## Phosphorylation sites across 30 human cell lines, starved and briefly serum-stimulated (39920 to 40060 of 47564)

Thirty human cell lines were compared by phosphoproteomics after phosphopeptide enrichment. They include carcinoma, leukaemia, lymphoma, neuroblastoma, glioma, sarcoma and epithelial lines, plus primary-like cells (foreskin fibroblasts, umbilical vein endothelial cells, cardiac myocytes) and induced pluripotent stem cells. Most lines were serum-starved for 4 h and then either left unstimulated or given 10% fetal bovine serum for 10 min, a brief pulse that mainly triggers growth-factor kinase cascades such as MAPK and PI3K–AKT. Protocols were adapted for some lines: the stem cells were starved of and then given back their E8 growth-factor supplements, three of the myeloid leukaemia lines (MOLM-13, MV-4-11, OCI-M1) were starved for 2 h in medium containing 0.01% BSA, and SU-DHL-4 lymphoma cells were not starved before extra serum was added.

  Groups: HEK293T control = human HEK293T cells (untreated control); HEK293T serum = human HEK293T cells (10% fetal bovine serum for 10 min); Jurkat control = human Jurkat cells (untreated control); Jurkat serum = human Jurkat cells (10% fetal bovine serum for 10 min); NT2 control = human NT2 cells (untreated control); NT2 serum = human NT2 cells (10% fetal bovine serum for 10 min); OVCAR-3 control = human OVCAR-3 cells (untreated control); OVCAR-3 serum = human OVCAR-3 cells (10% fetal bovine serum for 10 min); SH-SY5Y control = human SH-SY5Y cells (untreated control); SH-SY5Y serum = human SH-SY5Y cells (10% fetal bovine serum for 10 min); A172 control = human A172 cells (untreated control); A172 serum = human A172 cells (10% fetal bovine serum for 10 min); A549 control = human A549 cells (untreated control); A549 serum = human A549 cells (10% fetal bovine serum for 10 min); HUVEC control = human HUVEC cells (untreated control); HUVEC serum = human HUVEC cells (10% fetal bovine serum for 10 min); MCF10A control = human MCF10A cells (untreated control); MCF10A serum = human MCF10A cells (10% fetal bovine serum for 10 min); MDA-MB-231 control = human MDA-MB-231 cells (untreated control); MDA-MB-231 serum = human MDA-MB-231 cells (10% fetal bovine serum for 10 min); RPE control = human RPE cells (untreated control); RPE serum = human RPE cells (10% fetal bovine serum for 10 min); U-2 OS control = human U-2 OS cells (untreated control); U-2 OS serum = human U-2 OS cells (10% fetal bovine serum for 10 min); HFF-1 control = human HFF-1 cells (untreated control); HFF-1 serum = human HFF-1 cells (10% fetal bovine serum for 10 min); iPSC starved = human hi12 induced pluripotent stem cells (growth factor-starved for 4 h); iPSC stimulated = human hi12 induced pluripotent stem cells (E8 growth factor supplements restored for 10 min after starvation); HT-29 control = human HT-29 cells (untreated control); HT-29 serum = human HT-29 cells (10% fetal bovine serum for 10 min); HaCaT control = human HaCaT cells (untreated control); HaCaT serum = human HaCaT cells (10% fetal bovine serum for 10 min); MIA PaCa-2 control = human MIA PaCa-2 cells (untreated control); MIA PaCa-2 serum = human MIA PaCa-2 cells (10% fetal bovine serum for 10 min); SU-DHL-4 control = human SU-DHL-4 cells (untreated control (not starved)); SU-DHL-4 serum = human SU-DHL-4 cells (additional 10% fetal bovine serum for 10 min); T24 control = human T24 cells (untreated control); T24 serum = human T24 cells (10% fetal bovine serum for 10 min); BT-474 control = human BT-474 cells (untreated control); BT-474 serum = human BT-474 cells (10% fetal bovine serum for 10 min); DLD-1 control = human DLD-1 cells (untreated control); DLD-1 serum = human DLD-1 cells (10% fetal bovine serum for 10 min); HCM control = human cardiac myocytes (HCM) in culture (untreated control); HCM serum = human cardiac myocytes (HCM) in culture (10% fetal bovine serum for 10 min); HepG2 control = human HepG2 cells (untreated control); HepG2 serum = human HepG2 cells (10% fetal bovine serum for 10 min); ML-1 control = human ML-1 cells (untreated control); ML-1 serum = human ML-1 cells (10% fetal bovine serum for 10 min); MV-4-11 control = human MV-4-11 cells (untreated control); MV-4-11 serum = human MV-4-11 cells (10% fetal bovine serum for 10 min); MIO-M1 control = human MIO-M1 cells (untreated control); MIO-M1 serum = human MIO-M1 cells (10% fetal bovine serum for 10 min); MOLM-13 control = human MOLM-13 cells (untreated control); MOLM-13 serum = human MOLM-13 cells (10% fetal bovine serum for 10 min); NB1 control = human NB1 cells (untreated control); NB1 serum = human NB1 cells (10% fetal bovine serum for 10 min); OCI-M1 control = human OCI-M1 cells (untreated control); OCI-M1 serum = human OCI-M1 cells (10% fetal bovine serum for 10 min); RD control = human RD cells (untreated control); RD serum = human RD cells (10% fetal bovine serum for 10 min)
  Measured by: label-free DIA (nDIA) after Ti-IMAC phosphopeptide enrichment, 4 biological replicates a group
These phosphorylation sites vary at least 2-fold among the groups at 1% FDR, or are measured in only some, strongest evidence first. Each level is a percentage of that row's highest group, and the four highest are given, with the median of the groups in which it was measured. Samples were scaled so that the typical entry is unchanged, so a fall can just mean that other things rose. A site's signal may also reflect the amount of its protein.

  TPR S1459 – Nucleoprotein TPR [P12270]	T24 serum (100), T24 control (6)
  BCL2L13 S441 – Bcl-2-like protein 13 [Q9BXK5]	ML-1 control (100), RPE control (52), ML-1 serum (30), RPE serum (4)
  SRGAP3 S1007 – SLIT-ROBO Rho GTPase-activating protein 3 [O43295]	MCF10A control (100), MCF10A serum (97), OVCAR-3 serum (56), OVCAR-3 control (3)
  ACIN1 T408 – Apoptotic chromatin condensation inducer in the nucleus [Q9UKV3]	ML-1 control (100), ML-1 serum (97), BT-474 control (87), BT-474 serum (84), median of 6 (84)
  NSMCE4A S30 – Non-structural maintenance of chromosomes element 4 homolog A [Q9NXX6]	SU-DHL-4 serum (100), SU-DHL-4 control (92), Jurkat control (66), HEK293T control (61), median of 14 (22)
  LIMCH1 S204 – LIM and calponin homology domains-containing protein 1 [Q9UPQ0]	MCF10A serum (100), MCF10A control (6)
  HOXA2 S83 – Homeobox protein Hox-A2 [O43364]	HaCaT control (100), HaCaT serum (97), OVCAR-3 control (18), MCF10A control (18), median of 6 (18)
  GPR137 Y370 – Integral membrane protein GPR137 [Q96N19]	HCM control (100), U-2 OS control (44), A172 control (33), MDA-MB-231 serum (30), median of 14 (20)
  N4BP1 S226 – NEDD4-binding protein 1 [O75113]	NT2 serum (100), iPSC stimulated (61), iPSC starved (48), NT2 control (6)
  SP100 T176 – Nuclear autoantigen Sp-100 [P23497]	A549 serum (100), A549 control (4)
  SOCS6 Y240 – Suppressor of cytokine signaling 6 [O14544]	MIA PaCa-2 serum (100), MIA PaCa-2 control (37), MCF10A serum (28), MCF10A control (23), median of 8 (23)
  RUVBL2 S262 – RuvB-like 2 [Q9Y230]	DLD-1 control (100), OCI-M1 serum (84), HEK293T serum (82), DLD-1 serum (74), median of 14 (35)
  RCC2 T319 – Protein RCC2 [Q9P258]	MIO-M1 serum (100), MIO-M1 control (3)
  PHYHIPL S15 – Phytanoyl-CoA hydroxylase-interacting protein-like [Q96FC7]	HepG2 serum (100), NB1 control (98), NB1 serum (95), HepG2 control (44), median of 6 (44)
  HMGXB4 Y83 – HMG domain-containing protein 4 [Q9UGU5]	NT2 serum (100), iPSC stimulated (99), A549 control (34), NT2 control (21), median of 8 (11)
  ELFN2 S747 – Protein phosphatase 1 regulatory subunit 29 [Q5R3F8]	U-2 OS serum (100), T24 control (90), U-2 OS control (83), T24 serum (73), median of 10 (44)
  WNK3 S5 – Serine/threonine-protein kinase WNK3 [Q9BYP7]	U-2 OS serum (100), iPSC stimulated (92), NT2 serum (52), iPSC starved (12), median of 6 (12)
  DBN1 S46 – Drebrin [Q16643]	SU-DHL-4 control (100), SU-DHL-4 serum (65), Jurkat serum (30), iPSC stimulated (27), median of 10 (13)
  MAPK11 Y182 – Mitogen-activated protein kinase 11 [Q15759]	Jurkat control (100), HCM serum (91), HCM control (61), HUVEC serum (60), median of 10 (52)
  DCLRE1C S688 – Protein artemis [Q96SD1]	HaCaT serum (100), MV-4-11 control (97), MV-4-11 serum (75), HaCaT control (10)
  ADCY4 S257 – Adenylate cyclase type 4 [Q8NFM4]	HUVEC serum (100), HUVEC control (8)
  RBM15 S929 – RNA-binding protein 15 [Q96T37]	SH-SY5Y serum (100), SH-SY5Y control (4)
  KANK4 S478 – KN motif and ankyrin repeat domain-containing protein 4 [Q5T7N3]	HepG2 serum (100), HepG2 control (37), OVCAR-3 control (35), OVCAR-3 serum (31), median of 6 (31)
  ARHGEF28 S513 – Rho guanine nucleotide exchange factor 28 [Q8N1W1]	A172 control (100), HUVEC control (73), A549 control (72), A172 serum (14), median of 8 (12)
  ZFPM2 Y535 – Zinc finger protein ZFPM2 [Q8WW38]	RD control (100), RD serum (37), HUVEC control (28), HUVEC serum (19), median of 8 (16)
  LIMCH1 T1082 – LIM and calponin homology domains-containing protein 1 [Q9UPQ0]	SH-SY5Y control (100), SH-SY5Y serum (79), T24 serum (8), T24 control (4)
  WNK3 S1378 – Serine/threonine-protein kinase WNK3 [Q9BYP7]	NT2 control (100), NT2 serum (93), iPSC starved (79), OVCAR-3 control (75), median of 10 (29)
  ABLIM3 T421 – Actin-binding LIM protein 3 [O94929]	RD serum (100), RD control (89), U-2 OS control (20), U-2 OS serum (7)
  LIMA1 S13 – LIM domain and actin-binding protein 1 [Q9UHB6]	BT-474 control (100), BT-474 serum (20), HFF-1 control (17), HFF-1 serum (17), median of 6 (17)
  ITGB4 Y1469 – Integrin beta-4 [P16144]	MCF10A control (100), MCF10A serum (81), HT-29 control (20), HT-29 serum (9)
  POLD1 T640 – DNA polymerase delta catalytic subunit [P28340]	MOLM-13 serum (100), MOLM-13 control (82), SU-DHL-4 serum (25), SU-DHL-4 control (6), median of 6 (6)
  SP110 T287 – Sp110 nuclear body protein [Q9HB58]	OCI-M1 serum (100), BT-474 control (96), RD control (80), OCI-M1 control (62), median of 8 (53)
  DLG5 S773 – Disks large homolog 5 [Q8TDM6]	RPE serum (100), RPE control (96), MCF10A control (63), HaCaT control (55), median of 10 (35)
  AHNAK2 S2188 – Protein AHNAK2 [Q8IVF2]	MCF10A serum (100), HFF-1 serum (33), HFF-1 control (24), A549 serum (14), median of 10 (9)
  ARHGEF10 Y1307 – Rho guanine nucleotide exchange factor 10 [O15013]	HUVEC serum (100), HUVEC control (92), OVCAR-3 serum (73), iPSC stimulated (28), median of 8 (26)
  HIVEP1 S1117 – Zinc finger protein 40 [P15822]	HUVEC control (100), HEK293T control (95), BT-474 control (42), HUVEC serum (32), median of 8 (18)
  FLT1 S959 – Vascular endothelial growth factor receptor 1 [P17948]	HFF-1 serum (100), HUVEC serum (84), iPSC stimulated (56), HFF-1 control (8), median of 6 (8)
  CENPT S184 – Centromere protein T [Q96BT3]	Jurkat control (100), Jurkat serum (81), NT2 control (78), OCI-M1 serum (71), median of 6 (71)
  ADGRG1 S44 – Adhesion G-protein coupled receptor G1 [Q9Y653]	ML-1 serum (100), ML-1 control (3)
  EMSY S195 – BRCA2-interacting transcriptional repressor EMSY [Q7Z589]	T24 serum (100), MIA PaCa-2 control (90), OVCAR-3 control (85), OVCAR-3 serum (80), median of 16 (45)
  IL4R S501 – Interleukin-4 receptor subunit alpha [P24394]	MCF10A serum (100), HCM serum (82), RPE serum (61), HCM control (44), median of 6 (44)
  SNX1 T278 – Sorting nexin-1 [Q13596]	HCM control (100), HCM serum (97), HepG2 serum (72), HepG2 control (56), median of 10 (45)
  C2CD4C S229 – C2 calcium-dependent domain-containing protein 4C [Q8TF44]	U-2 OS serum (100), iPSC stimulated (10), iPSC starved (6), U-2 OS control (5)
  IMPDH2 S444 – Inosine-5'-monophosphate dehydrogenase 2 [P12268]	Jurkat control (100), U-2 OS control (64), HEK293T control (62), MV-4-11 serum (61), median of 16 (41)
  EPB41L2 S854 – Band 4.1-like protein 2 [O43491]	DLD-1 control (100), DLD-1 serum (43), RD serum (18), RD control (4)
  VPS52 T76 – Vacuolar protein sorting-associated protein 52 homolog [Q8N1B4]	NT2 serum (100), NT2 control (74), U-2 OS control (41), U-2 OS serum (4)
  MYOF S1749 – Myoferlin [Q9NZM1]	ML-1 serum (100), ML-1 control (5)
  ZNF326 S30 – DBIRD complex subunit ZNF326 [Q5BKZ1]	MIA PaCa-2 serum (100), MIA PaCa-2 control (38), MOLM-13 control (7), MOLM-13 serum (4)
  SLC44A1 S655 – Choline transporter-like protein 1 [Q8WWI5]	MV-4-11 serum (100), MV-4-11 control (58), U-2 OS serum (36), U-2 OS control (4)
  PELP1 S51 – Proline-, glutamic acid- and leucine-rich protein 1 [Q8IZL8]	RD serum (100), RD control (52), OCI-M1 serum (35), OCI-M1 control (34), median of 6 (34)
  PRRC2C S1263 – Protein PRRC2C [Q9Y520]	Jurkat control (100), HaCaT serum (50), SU-DHL-4 serum (35), HaCaT control (15), median of 8 (13)
  TASOR2 S619 – Protein TASOR 2 [Q5VWN6]	MIA PaCa-2 serum (100), HaCaT serum (39), MIA PaCa-2 control (38), HaCaT control (35), median of 10 (32)
  IGSF9B T1205 – Protein turtle homolog B [Q9UPX0]	NB1 control (100), NB1 serum (67), iPSC stimulated (25), iPSC starved (15)
  CARMIL1 S1192 – F-actin-uncapping protein LRRC16A [Q5VZK9]	HT-29 control (100), HT-29 serum (7)
  LAMTOR1 S45 – Ragulator complex protein LAMTOR1 [Q6IAA8]	HFF-1 serum (100), HCM serum (95), HFF-1 control (23), HCM control (4)
  SH3PXD2A S142 – SH3 and PX domain-containing protein 2A [Q5TCZ1]	NB1 serum (100), NB1 control (70), SH-SY5Y control (41), SH-SY5Y serum (36), median of 6 (36)
  RAI14 T251 – Ankycorbin [Q9P0K7]	HFF-1 control (100), HFF-1 serum (6)
  CNPY3 S268 – Protein canopy homolog 3 [Q9BT09]	MOLM-13 control (100), MOLM-13 serum (79), HepG2 serum (22), Jurkat serum (20), median of 6 (20)
  TP53BP2 Y350 – Apoptosis-stimulating of p53 protein 2 [Q13625]	NT2 control (100), T24 control (79), HaCaT serum (73), SH-SY5Y control (52), median of 10 (48)
  THOP1 S133 – Thimet oligopeptidase [P52888]	MOLM-13 serum (100), MOLM-13 control (68), SU-DHL-4 serum (13), SU-DHL-4 control (7)
  FLNB S581 – Filamin-B [O75369]	HUVEC control (100), HUVEC serum (98), MDA-MB-231 control (40), MDA-MB-231 serum (27), median of 10 (13)
  SALL2 S585 – Sal-like protein 2 [Q9Y467]	iPSC stimulated (100), iPSC starved (98), NT2 serum (27), NT2 control (21)
  PLOD3 S367 – Multifunctional procollagen lysine hydroxylase and glycosyltransferase LH3 [O60568]	MOLM-13 serum (100), MOLM-13 control (98), OCI-M1 control (13), OCI-M1 serum (10)
  NCBP3 S100 – Nuclear cap-binding protein subunit 3 [Q53F19]	HEK293T control (100), HEK293T serum (97), iPSC stimulated (67), MIA PaCa-2 serum (57), median of 30 (34)
  ANLN T1055 – Anillin [Q9NQW6]	MDA-MB-231 control (100), MOLM-13 control (84), MOLM-13 serum (47), MDA-MB-231 serum (3)
  MTF2 S4 – Metal-response element-binding transcription factor 2 [Q9Y483]	OCI-M1 control (100), OCI-M1 serum (80), HEK293T control (77), RD serum (64), median of 12 (49)
  RIF1 S466 – Telomere-associated protein RIF1 [Q5UIP0]	MOLM-13 serum (100), MOLM-13 control (97), Jurkat control (9), Jurkat serum (7)
  CHRNA3 T420 – Neuronal acetylcholine receptor subunit alpha-3 [P32297]	NB1 control (100), NB1 serum (95), SH-SY5Y control (21), SH-SY5Y serum (16)
  SCRIB S1638 – Protein scribble homolog [Q14160]	A172 control (100), U-2 OS control (66), U-2 OS serum (63), HCM control (42), median of 14 (19)
  DDT S105 – D-dopachrome decarboxylase [P30046]	SU-DHL-4 serum (100), SU-DHL-4 control (41), MV-4-11 serum (13), MV-4-11 control (5)
  SPCS2 S14 – Signal peptidase complex subunit 2 [Q15005]	T24 control (100), Jurkat control (91), T24 serum (71), SU-DHL-4 serum (62), median of 8 (59)
  BOD1L1 S2963 – Biorientation of chromosomes in cell division protein 1-like 1 [Q8NFC6]	Jurkat serum (100), SU-DHL-4 serum (65), Jurkat control (55), HEK293T control (50), median of 10 (29)
  NOP56 T525 – Nucleolar protein 56 [O00567]	HUVEC control (100), HUVEC serum (58), T24 serum (33), T24 control (6)
  SRSF4 S462 – Serine/arginine-rich splicing factor 4 [Q08170]	NT2 control (100), Jurkat control (93), Jurkat serum (93), NT2 serum (63), median of 6 (63)
  KIAA1671 S223 – Uncharacterized protein KIAA1671 [Q9BY89]	MCF10A control (100), MCF10A serum (76), HaCaT serum (33), HaCaT control (16), median of 6 (16)
  ZDHHC5 S423 – Palmitoyltransferase ZDHHC5 [Q9C0B5]	ML-1 serum (100), ML-1 control (91), NB1 serum (41), NB1 control (3)
  SH3RF3 T622 – E3 ubiquitin-protein ligase SH3RF3 [Q8TEJ3]	MDA-MB-231 control (100), MDA-MB-231 serum (97), HUVEC serum (70), HUVEC control (67), median of 8 (31)
  ORC1 S403 – Origin recognition complex subunit 1 [Q13415]	NT2 serum (100), NT2 control (37), RD serum (8), RD control (4)
  SMC4 S50 – Structural maintenance of chromosomes protein 4 [Q9NTJ3]	SU-DHL-4 serum (100), SU-DHL-4 control (44), MOLM-13 serum (19), MOLM-13 control (15), median of 8 (10)
  STUB1 T271 – E3 ubiquitin-protein ligase CHIP [Q9UNE7]	NB1 serum (100), HT-29 control (86), OVCAR-3 control (58), HT-29 serum (47), median of 8 (21)
  PARP14 S1396 – Protein mono-ADP-ribosyltransferase PARP14 [Q460N5]	OVCAR-3 control (100), OVCAR-3 serum (76), OCI-M1 control (66), ML-1 serum (62), median of 16 (25)
  LEMD3 T880 – Inner nuclear membrane protein Man1 [Q9Y2U8]	MDA-MB-231 serum (100), U-2 OS control (31), U-2 OS serum (21), NB1 control (14), median of 6 (14)
  PSMG1 S57 – Proteasome assembly chaperone 1 [O95456]	SU-DHL-4 control (100), SU-DHL-4 serum (76), iPSC stimulated (25), ML-1 control (11), median of 8 (8)
  NHSL1 S1474 – NHS-like protein 1 [Q5SYE7]	MCF10A control (100), MDA-MB-231 serum (63), MDA-MB-231 control (63), MCF10A serum (7)
  WNK1 S2005 – Serine/threonine-protein kinase WNK1 [Q9H4A3]	A549 serum (100), A549 control (74), U-2 OS serum (57), U-2 OS control (51), median of 6 (51)
  PPP1R1B S102 – Protein phosphatase 1 regulatory subunit 1B [Q9UD71]	iPSC stimulated (100), NT2 serum (19), iPSC starved (5), NT2 control (3)
  ZDHHC5 Y711 – Palmitoyltransferase ZDHHC5 [Q9C0B5]	MIA PaCa-2 serum (100), MIA PaCa-2 control (90), MCF10A control (36), MCF10A serum (28), median of 6 (28)
  MICB S345 – MHC class I polypeptide-related sequence B [Q29980]	HepG2 serum (100), HUVEC control (85), HepG2 control (84), iPSC starved (40), median of 6 (40)
  ABL1 S805 – Tyrosine-protein kinase ABL1 [P00519]	MV-4-11 serum (100), BT-474 serum (68), ML-1 control (59), MOLM-13 control (44), median of 34 (27)
  PKP2 T242 – Plakophilin-2 [Q99959]	MCF10A serum (100), HepG2 serum (77), HepG2 control (71), iPSC starved (51), median of 6 (51)
  HOXB9 Y78 – Homeobox protein Hox-B9 [P17482]	DLD-1 control (100), MIA PaCa-2 serum (35), MIA PaCa-2 control (12), DLD-1 serum (3)
  MSH2 S516 – DNA mismatch repair protein Msh2 [P43246]	MV-4-11 serum (100), MV-4-11 control (63), MOLM-13 control (21), MOLM-13 serum (6)
  KIF1A S1413 – Kinesin-like protein KIF1A [Q12756]	BT-474 serum (100), NB1 serum (58), NB1 control (51), BT-474 control (26), median of 6 (26)
  NEK1 S1004 – Serine/threonine-protein kinase Nek1 [Q96PY6]	RD control (100), SH-SY5Y control (96), iPSC starved (89), OVCAR-3 serum (71), median of 16 (40)
  CIC S1609 – Protein capicua homolog [Q96RK0]	T24 serum (100), HT-29 serum (97), SU-DHL-4 control (84), SU-DHL-4 serum (73), median of 14 (43)
  ERF Y16 – ETS domain-containing transcription factor ERF [P50548]	A172 control (100), A172 serum (92), BT-474 serum (71), iPSC starved (64), median of 16 (25)
  MAPKBP1 S484 – Mitogen-activated protein kinase-binding protein 1 [O60336]	MIA PaCa-2 control (100), MIA PaCa-2 serum (3)
  EIF4A1 T383 – Eukaryotic initiation factor 4A-I [P60842]	MOLM-13 serum (100), MOLM-13 control (94), SU-DHL-4 serum (34), SU-DHL-4 control (30), median of 6 (30)
  RABGAP1 T137 – Rab GTPase-activating protein 1 [Q9Y3P9]	BT-474 serum (100), HUVEC serum (46), A172 serum (23), OVCAR-3 serum (18), median of 10 (17)
  MED12 T1246 – Mediator of RNA polymerase II transcription subunit 12 [Q93074]	HFF-1 control (100), HFF-1 serum (4)
  LLGL2 S802 – LLGL scribble cell polarity complex component 2 [Q6P1M3]	HepG2 control (100), HepG2 serum (59), iPSC starved (33), BT-474 serum (26), median of 8 (10)
  HRH1 S230 – Histamine H1 receptor [P35367]	HUVEC serum (100), MDA-MB-231 control (85), HUVEC control (84), MIO-M1 serum (54), median of 14 (42)
  MGRN1 S342 – E3 ubiquitin-protein ligase MGRN1 [O60291]	MV-4-11 serum (100), MV-4-11 control (88), OVCAR-3 serum (48), OVCAR-3 control (4)
  TOMM40 S183 – Mitochondrial import receptor subunit TOM40 homolog [O96008]	ML-1 control (100), U-2 OS control (88), ML-1 serum (57), SH-SY5Y serum (57), median of 14 (40)
  FANCM S832 – Fanconi anemia group M protein [Q8IYD8]	MV-4-11 serum (100), MOLM-13 serum (73), MOLM-13 control (60), iPSC starved (28), median of 8 (28)
  ILDR2 S531 – Immunoglobulin-like domain-containing receptor 2 [Q71H61]	U-2 OS serum (100), U-2 OS control (89), ML-1 control (85), ML-1 serum (79), median of 6 (79)
  WEE1 S472 – Wee1-like protein kinase [P30291]	OVCAR-3 control (100), OVCAR-3 serum (69), SU-DHL-4 control (7), SU-DHL-4 serum (4)
  UVSSA S478 – UV-stimulated scaffold protein A [Q2YD98]	HT-29 control (100), HT-29 serum (88), HaCaT serum (75), SH-SY5Y control (66), median of 8 (59)
  PPP1R13B T476 – Apoptosis-stimulating of p53 protein 1 [Q96KQ4]	HepG2 serum (100), HEK293T serum (77), HepG2 control (7), HEK293T control (4)
  TMEM63A S762 – Mechanosensitive cation channel TMEM63A [O94886]	MDA-MB-231 control (100), MDA-MB-231 serum (73), MCF10A serum (70), MCF10A control (41), median of 6 (41)
  POR S62 – NADPH--cytochrome P450 reductase [P16435]	DLD-1 serum (100), DLD-1 control (65), OVCAR-3 serum (53), U-2 OS control (44), median of 10 (33)
  ATAD3A S309 – ATPase family AAA domain-containing protein 3A [Q9NVI7]	HepG2 control (100), HepG2 serum (96), MCF10A control (52), MIO-M1 control (46), median of 8 (45)
  CEP192 S2080 – Centrosomal protein of 192 kDa [Q8TEP8]	OCI-M1 control (100), SU-DHL-4 control (90), SU-DHL-4 serum (68), RD control (51), median of 20 (33)
  WDR47 S289 – WD repeat-containing protein 47 [O94967]	ML-1 serum (100), MDA-MB-231 serum (15), ML-1 control (13), MDA-MB-231 control (11), median of 6 (11)
  MARK1 S695 – Serine/threonine-protein kinase MARK1 [Q9P0L2]	RD serum (100), RD control (3)
  GAREM1 Y453 – GRB2-associated and regulator of MAPK protein 1 [Q9H706]	MCF10A serum (100), HaCaT serum (64), U-2 OS serum (44), MCF10A control (35), median of 8 (24)
  TTBK1 S441 – Tau-tubulin kinase 1 [Q5TCY1]	NB1 control (100), NB1 serum (74), SH-SY5Y control (31), SH-SY5Y serum (16)
  ERI2 S17 – ERI1 exoribonuclease 2 [A8K979]	BT-474 serum (100), MOLM-13 serum (65), BT-474 control (48), T24 serum (32), median of 10 (24)
  BUD13 S388 – BUD13 homolog [Q9BRD0]	Jurkat control (100), SU-DHL-4 serum (32), SU-DHL-4 control (30), Jurkat serum (14), median of 6 (14)
  ACTN1 S797 – Alpha-actinin-1 [P12814]	HFF-1 serum (100), HFF-1 control (68), HUVEC control (23), HUVEC serum (21), median of 6 (21)
  NAV2 T908 – Neuron navigator 2 [Q8IVL1]	iPSC stimulated (100), iPSC starved (70), MDA-MB-231 serum (39), RD control (13), median of 6 (13)
  HNRNPH2 S23 – Heterogeneous nuclear ribonucleoprotein H2 [P55795]	MOLM-13 serum (100), MOLM-13 control (81), MV-4-11 control (22), MV-4-11 serum (21), median of 6 (21)
  KIAA1217 S1085 – Sickle tail protein homolog [Q5T5P2]	HCM serum (100), MCF10A serum (72), HT-29 serum (44), HT-29 control (13), median of 6 (13)
  NLGN4Y T763 – Neuroligin-4, Y-linked [Q8NFZ3]	NB1 control (100), NT2 serum (43), iPSC stimulated (26), MIO-M1 control (19), median of 8 (17)
  TXNL1 S45 – Thioredoxin-like protein 1 [O43396]	SU-DHL-4 control (100), MIO-M1 serum (81), OVCAR-3 serum (59), MIO-M1 control (40), median of 10 (31)
  NLRP2 T111 – NACHT, LRR and PYD domains-containing protein 2 [Q9NX02]	iPSC stimulated (100), iPSC starved (89), A549 serum (9), A549 control (9)
  JADE3 S571 – Protein Jade-3 [Q92613]	iPSC starved (100), T24 control (6), T24 serum (4), iPSC stimulated (4)
  RPGRIP1 S135 – X-linked retinitis pigmentosa GTPase regulator-interacting protein 1 [Q96KN7]	NT2 serum (100), T24 control (82), NT2 control (73), T24 serum (41), median of 8 (40)
  KAT6B T367 – Histone acetyltransferase KAT6B [Q8WYB5]	OVCAR-3 control (100), MOLM-13 control (27), MOLM-13 serum (22), OCI-M1 control (11), median of 6 (11)
  RSRC2 S104 – Arginine/serine-rich coiled-coil protein 2 [Q7L4I2]	T24 serum (100), SU-DHL-4 control (57), MIA PaCa-2 control (29), SU-DHL-4 serum (21), median of 12 (16)
  KIAA0930 T271 – Uncharacterized protein KIAA0930 [Q6ICG6]	MOLM-13 control (100), MOLM-13 serum (75), MV-4-11 control (44), Jurkat serum (11), median of 6 (11)
  PCNX1 S2157 – Pecanex-like protein 1 [Q96RV3]	U-2 OS control (100), U-2 OS serum (62), MDA-MB-231 control (43), T24 control (24), median of 12 (14)
  ABLIM3 S4 – Actin-binding LIM protein 3 [O94929]	MCF10A serum (100), MCF10A control (4)
  RAB30 T178 – Ras-related protein Rab-30 [Q15771]	A172 serum (100), A172 control (56), HCM control (50), HCM serum (42), median of 6 (42)
  GOT2 S360 – Aspartate aminotransferase, mitochondrial [P00505]	HepG2 serum (100), HepG2 control (89), BT-474 serum (50), BT-474 control (33), median of 10 (16)
  NOTCH2 S1609 – Neurogenic locus notch homolog protein 2 [Q04721]	T24 control (100), T24 serum (75), OVCAR-3 serum (17), MIA PaCa-2 serum (12), median of 6 (12)
  MTCL1 S1387 – Microtubule cross-linking factor 1 [Q9Y4B5]	MIA PaCa-2 serum (100), A172 serum (77), A172 control (43), MIA PaCa-2 control (3)
  LRRC40 S38 – Leucine-rich repeat-containing protein 40 [Q9H9A6]	HEK293T control (100), NT2 control (75), HEK293T serum (62), NT2 serum (37), median of 8 (28)
  SH2B1 S617 – SH2B adapter protein 1 [Q9NRF2]	MCF10A serum (100), MCF10A control (85), ML-1 control (19), ML-1 serum (9)
  PURG S160 – Purine-rich element-binding protein gamma [Q9UJV8]	A172 serum (100), A172 control (85), U-2 OS serum (79), U-2 OS control (72), median of 6 (72)
  MAST2 S130 – Microtubule-associated serine/threonine-protein kinase 2 [Q6P0Q8]	HFF-1 control (100), DLD-1 control (71), NT2 control (66), BT-474 control (59), median of 10 (40)